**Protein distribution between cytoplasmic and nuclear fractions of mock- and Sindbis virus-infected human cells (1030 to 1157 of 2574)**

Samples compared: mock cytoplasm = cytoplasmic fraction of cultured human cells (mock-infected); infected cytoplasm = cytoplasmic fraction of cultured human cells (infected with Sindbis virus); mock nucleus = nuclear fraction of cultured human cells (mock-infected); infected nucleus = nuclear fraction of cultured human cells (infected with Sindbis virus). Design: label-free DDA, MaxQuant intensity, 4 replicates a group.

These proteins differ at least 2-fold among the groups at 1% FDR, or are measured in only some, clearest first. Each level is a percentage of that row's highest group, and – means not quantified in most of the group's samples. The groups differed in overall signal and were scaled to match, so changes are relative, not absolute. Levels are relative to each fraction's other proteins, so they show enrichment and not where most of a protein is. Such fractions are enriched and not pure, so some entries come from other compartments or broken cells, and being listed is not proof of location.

PRPSAP1 [Q14558] [mock cytoplasm = 86, infected cytoplasm = 100, mock nucleus = 3, infected nucleus = –]
TMEM214 [Q6NUQ4] [mock cytoplasm = 7, infected cytoplasm = –, mock nucleus = 69, infected nucleus = 100]
TBCE [Q15813] [mock cytoplasm = 77, infected cytoplasm = 100, mock nucleus = 9, infected nucleus = 10]
UBE2M [P61081] [mock cytoplasm = 95, infected cytoplasm = 100, mock nucleus = 6, infected nucleus = 13]
PABPC1 [P11940] [mock cytoplasm = 17, infected cytoplasm = 19, mock nucleus = 28, infected nucleus = 100]
GRPEL1 [Q9HAV7] [mock cytoplasm = 100, infected cytoplasm = 89, mock nucleus = 7, infected nucleus = 6]
BANF1 [O75531] [mock cytoplasm = 14, infected cytoplasm = 24, mock nucleus = 100, infected nucleus = 85]
BCOR [Q6W2J9] [mock cytoplasm = –, infected cytoplasm = –, mock nucleus = 100, infected nucleus = 3]
TXNDC5 [Q8NBS9] [mock cytoplasm = 100, infected cytoplasm = 95, mock nucleus = 11, infected nucleus = 10]
VARS1 [P26640] [mock cytoplasm = 95, infected cytoplasm = 100, mock nucleus = 18, infected nucleus = 15]
GOT2 [P00505] [mock cytoplasm = 100, infected cytoplasm = 90, mock nucleus = 18, infected nucleus = 11]
UCHL1 [P09936] [mock cytoplasm = 93, infected cytoplasm = 100, mock nucleus = 13, infected nucleus = 13]
SRP68 [Q9UHB9] [mock cytoplasm = 78, infected cytoplasm = 100, mock nucleus = 23, infected nucleus = 8]
HSPH1 [Q92598] [mock cytoplasm = 78, infected cytoplasm = 100, mock nucleus = 13, infected nucleus = 23]
ALDH9A1 [P49189] [mock cytoplasm = 90, infected cytoplasm = 100, mock nucleus = 5, infected nucleus = 9]
CS [O75390] [mock cytoplasm = 94, infected cytoplasm = 100, mock nucleus = 16, infected nucleus = 12]
PALM2AKAP2 [Q9Y2D5] [mock cytoplasm = 4, infected cytoplasm = 10, mock nucleus = 64, infected nucleus = 100]
UPF3B [Q9BZI7] [mock cytoplasm = 12, infected cytoplasm = 13, mock nucleus = 96, infected nucleus = 100]
HARS1 [P12081] [mock cytoplasm = 66, infected cytoplasm = 100, mock nucleus = 8, infected nucleus = 6]
SMARCA2 [P51531] [mock cytoplasm = 12, infected cytoplasm = 10, mock nucleus = 97, infected nucleus = 100]
GK/GK3 [P32189] [mock cytoplasm = 7, infected cytoplasm = 12, mock nucleus = 100, infected nucleus = 56]
ARCN1 [P48444] [mock cytoplasm = 76, infected cytoplasm = 100, mock nucleus = 19, infected nucleus = 8]
EXOSC9 [Q06265] [mock cytoplasm = 8, infected cytoplasm = 11, mock nucleus = 100, infected nucleus = 85]
LDHB [P07195] [mock cytoplasm = 80, infected cytoplasm = 100, mock nucleus = 14, infected nucleus = 12]
WBP2 [Q969T9] [mock cytoplasm = 100, infected cytoplasm = 97, mock nucleus = 11, infected nucleus = –]
MTHFD1 [P11586] [mock cytoplasm = 83, infected cytoplasm = 100, mock nucleus = 14, infected nucleus = 13]
KLHL15 [Q96M94] [mock cytoplasm = 3, infected cytoplasm = –, mock nucleus = 100, infected nucleus = –]
IDH3B [O43837] [mock cytoplasm = 100, infected cytoplasm = 77, mock nucleus = 5, infected nucleus = 3]
VPS29 [Q9UBQ0] [mock cytoplasm = 100, infected cytoplasm = 74, mock nucleus = 10, infected nucleus = 8]
GSPT1 [P15170] [mock cytoplasm = 86, infected cytoplasm = 100, mock nucleus = 11, infected nucleus = 14]
PACSIN3 [Q9UKS6] [mock cytoplasm = 11, infected cytoplasm = 9, mock nucleus = 100, infected nucleus = 93]
PDIA4 [P13667] [mock cytoplasm = 94, infected cytoplasm = 100, mock nucleus = 18, infected nucleus = 11]
HMGCS1 [Q01581] [mock cytoplasm = 99, infected cytoplasm = 100, mock nucleus = 10, infected nucleus = 6]
SOD1 [P00441] [mock cytoplasm = 100, infected cytoplasm = 96, mock nucleus = 6, infected nucleus = 4]
EPS15L1 [Q9UBC2] [mock cytoplasm = 75, infected cytoplasm = 100, mock nucleus = 12, infected nucleus = 6]
PHF8 [Q9UPP1] [mock cytoplasm = 5, infected cytoplasm = –, mock nucleus = 100, infected nucleus = 52]
MCM4 [P33991] [mock cytoplasm = 22, infected cytoplasm = 19, mock nucleus = 81, infected nucleus = 100]
MCM2 [P49736] [mock cytoplasm = 20, infected cytoplasm = 19, mock nucleus = 82, infected nucleus = 100]
MYO1D [O94832] [mock cytoplasm = 13, infected cytoplasm = 7, mock nucleus = 100, infected nucleus = 55]
UBE2N/UBE2NL [P61088] [mock cytoplasm = 92, infected cytoplasm = 100, mock nucleus = 16, infected nucleus = 8]
PPM1G [O15355] [mock cytoplasm = 87, infected cytoplasm = 100, mock nucleus = 12, infected nucleus = 9]
GMPS [P49915] [mock cytoplasm = 76, infected cytoplasm = 100, mock nucleus = 22, infected nucleus = 13]
MTA2 [O94776] [mock cytoplasm = 23, infected cytoplasm = 15, mock nucleus = 100, infected nucleus = 88]
PAICS [P22234] [mock cytoplasm = 75, infected cytoplasm = 100, mock nucleus = 14, infected nucleus = 12]
TKT [P29401] [mock cytoplasm = 91, infected cytoplasm = 100, mock nucleus = 15, infected nucleus = 11]
LCP1 [P13796] [mock cytoplasm = 88, infected cytoplasm = 100, mock nucleus = 5, infected nucleus = 5]
ADSS2 [P30520] [mock cytoplasm = 80, infected cytoplasm = 100, mock nucleus = 3, infected nucleus = 11]
RPS27A/UBA52/UBB/… [P62979] [mock cytoplasm = 15, infected cytoplasm = 15, mock nucleus = 100, infected nucleus = 92]
STMN1 [P16949] [mock cytoplasm = 100, infected cytoplasm = 86, mock nucleus = 13, infected nucleus = 6]
RRP36 [Q96EU6] [mock cytoplasm = –, infected cytoplasm = –, mock nucleus = 100, infected nucleus = 5]
GDI2 [P50395] [mock cytoplasm = 77, infected cytoplasm = 100, mock nucleus = 13, infected nucleus = 14]
TFG [Q92734] [mock cytoplasm = 100, infected cytoplasm = 100, mock nucleus = 11, infected nucleus = 6]
NAA10 [P41227] [mock cytoplasm = 75, infected cytoplasm = 100, mock nucleus = 34, infected nucleus = 8]
POLR2H [P52434] [mock cytoplasm = 12, infected cytoplasm = 16, mock nucleus = 100, infected nucleus = 48]
PAFAH1B2 [P68402] [mock cytoplasm = 95, infected cytoplasm = 100, mock nucleus = 12, infected nucleus = 6]
MBD1 [Q9UIS9] [mock cytoplasm = 8, infected cytoplasm = 7, mock nucleus = 100, infected nucleus = 86]
TIMM44 [O43615] [mock cytoplasm = 100, infected cytoplasm = 83, mock nucleus = 9, infected nucleus = 10]
CPSF6 [Q16630] [mock cytoplasm = 14, infected cytoplasm = 22, mock nucleus = 100, infected nucleus = 98]
NUP155 [O75694] [mock cytoplasm = 19, infected cytoplasm = 13, mock nucleus = 67, infected nucleus = 100]
VPS4B [O75351] [mock cytoplasm = 87, infected cytoplasm = 100, mock nucleus = 25, infected nucleus = 7]
ARHGDIA [P52565] [mock cytoplasm = 89, infected cytoplasm = 100, mock nucleus = 13, infected nucleus = 8]
PPIB [P23284] [mock cytoplasm = 20, infected cytoplasm = 25, mock nucleus = 82, infected nucleus = 100]
GLRX5 [Q86SX6] [mock cytoplasm = 100, infected cytoplasm = 99, mock nucleus = –, infected nucleus = 11]
PSMC4 [P43686] [mock cytoplasm = 82, infected cytoplasm = 100, mock nucleus = 15, infected nucleus = 8]
USP14 [P54578] [mock cytoplasm = 65, infected cytoplasm = 100, mock nucleus = 15, infected nucleus = 11]
TSN [Q15631] [mock cytoplasm = 70, infected cytoplasm = 100, mock nucleus = 9, infected nucleus = 11]
UBA2 [Q9UBT2] [mock cytoplasm = 85, infected cytoplasm = 100, mock nucleus = 19, infected nucleus = 7]
PSMA3 [P25788] [mock cytoplasm = 93, infected cytoplasm = 100, mock nucleus = 11, infected nucleus = 7]
SRSF11 [Q05519] [mock cytoplasm = 18, infected cytoplasm = 25, mock nucleus = 100, infected nucleus = 91]
LRRFIP1 [Q32MZ4] [mock cytoplasm = 100, infected cytoplasm = 78, mock nucleus = 21, infected nucleus = 5]
PSMG1 [O95456] [mock cytoplasm = 100, infected cytoplasm = 86, mock nucleus = 15, infected nucleus = 3]
TTC4 [O95801] [mock cytoplasm = 100, infected cytoplasm = 54, mock nucleus = 7, infected nucleus = –]
IDH2 [P48735] [mock cytoplasm = 100, infected cytoplasm = 64, mock nucleus = 12, infected nucleus = 7]
FYN [P06241] [mock cytoplasm = 6, infected cytoplasm = 3, mock nucleus = 100, infected nucleus = 74]
CGGBP1 [Q9UFW8] [mock cytoplasm = 10, infected cytoplasm = 8, mock nucleus = 49, infected nucleus = 100]
OXSR1 [O95747] [mock cytoplasm = 80, infected cytoplasm = 100, mock nucleus = 7, infected nucleus = 5]
MOV10 [Q9HCE1] [mock cytoplasm = 17, infected cytoplasm = 14, mock nucleus = 50, infected nucleus = 100]
SKIC2 [Q15477] [mock cytoplasm = 80, infected cytoplasm = 100, mock nucleus = 6, infected nucleus = 14]
IPO8 [O15397] [mock cytoplasm = 100, infected cytoplasm = 84, mock nucleus = 16, infected nucleus = 5]
PPP1CB [P62140] [mock cytoplasm = 16, infected cytoplasm = 18, mock nucleus = 100, infected nucleus = 99]
POLB [P06746] [mock cytoplasm = 10, infected cytoplasm = 12, mock nucleus = 76, infected nucleus = 100]
EXOC7 [Q9UPT5] [mock cytoplasm = 100, infected cytoplasm = 97, mock nucleus = 5, infected nucleus = –]
UBR4 [Q5T4S7] [mock cytoplasm = 92, infected cytoplasm = 100, mock nucleus = 12, infected nucleus = 11]
COPB1 [P53618] [mock cytoplasm = 73, infected cytoplasm = 100, mock nucleus = 13, infected nucleus = 16]
CUTA [O60888] [mock cytoplasm = 100, infected cytoplasm = 80, mock nucleus = 5, infected nucleus = 9]
ACTR1A [P61163] [mock cytoplasm = 71, infected cytoplasm = 100, mock nucleus = 19, infected nucleus = 14]
BCKDK [O14874] [mock cytoplasm = 13, infected cytoplasm = 7, mock nucleus = 100, infected nucleus = 32]
PTPA [Q15257] [mock cytoplasm = 87, infected cytoplasm = 100, mock nucleus = 16, infected nucleus = 9]
VBP1 [P61758] [mock cytoplasm = 77, infected cytoplasm = 100, mock nucleus = 10, infected nucleus = 8]
IDE [P14735] [mock cytoplasm = 87, infected cytoplasm = 100, mock nucleus = 14, infected nucleus = 10]
EDC4 [Q6P2E9] [mock cytoplasm = 15, infected cytoplasm = 13, mock nucleus = 35, infected nucleus = 100]
PDCD6IP [Q8WUM4] [mock cytoplasm = 93, infected cytoplasm = 100, mock nucleus = 25, infected nucleus = 8]
PSAT1 [Q9Y617] [mock cytoplasm = 83, infected cytoplasm = 100, mock nucleus = 9, infected nucleus = 7]
HADH [Q16836] [mock cytoplasm = 94, infected cytoplasm = 100, mock nucleus = 15, infected nucleus = 11]
COASY [Q13057] [mock cytoplasm = 100, infected cytoplasm = 89, mock nucleus = 5, infected nucleus = 4]
COPB2 [P35606] [mock cytoplasm = 79, infected cytoplasm = 100, mock nucleus = 14, infected nucleus = 12]
NME2 [P22392] [mock cytoplasm = 79, infected cytoplasm = 100, mock nucleus = 17, infected nucleus = 14]
ARHGEF12 [Q9NZN5] [mock cytoplasm = 4, infected cytoplasm = 5, mock nucleus = 72, infected nucleus = 100]
SNX3 [O60493] [mock cytoplasm = 100, infected cytoplasm = 83, mock nucleus = 11, infected nucleus = 20]
RIOK1 [Q9BRS2] [mock cytoplasm = 83, infected cytoplasm = 100, mock nucleus = 7, infected nucleus = 18]
PHAX [Q9H814] [mock cytoplasm = 100, infected cytoplasm = 86, mock nucleus = 8, infected nucleus = 11]
CAST [P20810] [mock cytoplasm = 100, infected cytoplasm = 99, mock nucleus = 4, infected nucleus = –]
HIBCH [Q6NVY1] [mock cytoplasm = 85, infected cytoplasm = 100, mock nucleus = 8, infected nucleus = 23]
CBR1 [P16152] [mock cytoplasm = 75, infected cytoplasm = 100, mock nucleus = 20, infected nucleus = 15]
CASK [O14936] [mock cytoplasm = 11, infected cytoplasm = 15, mock nucleus = 100, infected nucleus = 88]
CDCA5 [Q96FF9] [mock cytoplasm = 6, infected cytoplasm = 5, mock nucleus = 100, infected nucleus = 69]
IGF2BP2 [Q9Y6M1] [mock cytoplasm = 16, infected cytoplasm = 19, mock nucleus = 47, infected nucleus = 100]
ACO2 [Q99798] [mock cytoplasm = 100, infected cytoplasm = 90, mock nucleus = 7, infected nucleus = 5]
CHD1L [Q86WJ1] [mock cytoplasm = 4, infected cytoplasm = 10, mock nucleus = 100, infected nucleus = 80]
RBBP4 [Q09028] [mock cytoplasm = 31, infected cytoplasm = 21, mock nucleus = 100, infected nucleus = 97]
KMT2B [Q9UMN6] [mock cytoplasm = –, infected cytoplasm = 7, mock nucleus = 100, infected nucleus = 43]
ATRX [P46100] [mock cytoplasm = 5, infected cytoplasm = –, mock nucleus = 87, infected nucleus = 100]
CPD [O75976] [mock cytoplasm = 100, infected cytoplasm = 81, mock nucleus = –, infected nucleus = 5]
DCTN1 [Q14203] [mock cytoplasm = 87, infected cytoplasm = 100, mock nucleus = 6, infected nucleus = 8]
RPAP3 [Q9H6T3] [mock cytoplasm = 100, infected cytoplasm = 80, mock nucleus = 17, infected nucleus = 5]
AKR1B1 [P15121] [mock cytoplasm = 80, infected cytoplasm = 100, mock nucleus = 16, infected nucleus = 10]
ATXN10 [Q9UBB4] [mock cytoplasm = 100, infected cytoplasm = 40, mock nucleus = 20, infected nucleus = 6]
OXCT1 [P55809] [mock cytoplasm = 100, infected cytoplasm = 99, mock nucleus = 9, infected nucleus = 5]
PI4K2A [Q9BTU6] [mock cytoplasm = 85, infected cytoplasm = 100, mock nucleus = 3, infected nucleus = –]
ACAT1 [P24752] [mock cytoplasm = 100, infected cytoplasm = 91, mock nucleus = 13, infected nucleus = 10]
PANK4 [Q9NVE7] [mock cytoplasm = 81, infected cytoplasm = 100, mock nucleus = 7, infected nucleus = 36]
NPTN [Q9Y639] [mock cytoplasm = 100, infected cytoplasm = 93, mock nucleus = 7, infected nucleus = –]
GFPT1 [Q06210] [mock cytoplasm = 85, infected cytoplasm = 100, mock nucleus = 14, infected nucleus = 15]
PAXIP1 [Q6ZW49] [mock cytoplasm = 6, infected cytoplasm = 7, mock nucleus = 32, infected nucleus = 100]
RAD23A [P54725] [mock cytoplasm = 89, infected cytoplasm = 100, mock nucleus = 8, infected nucleus = –]
TOR1AIP2 [Q8NFQ8] [mock cytoplasm = 100, infected cytoplasm = 80, mock nucleus = 7, infected nucleus = –]
TPI1 [P60174] [mock cytoplasm = 86, infected cytoplasm = 100, mock nucleus = 13, infected nucleus = 13]
DPYSL2 [Q16555] [mock cytoplasm = 98, infected cytoplasm = 100, mock nucleus = 9, infected nucleus = 12]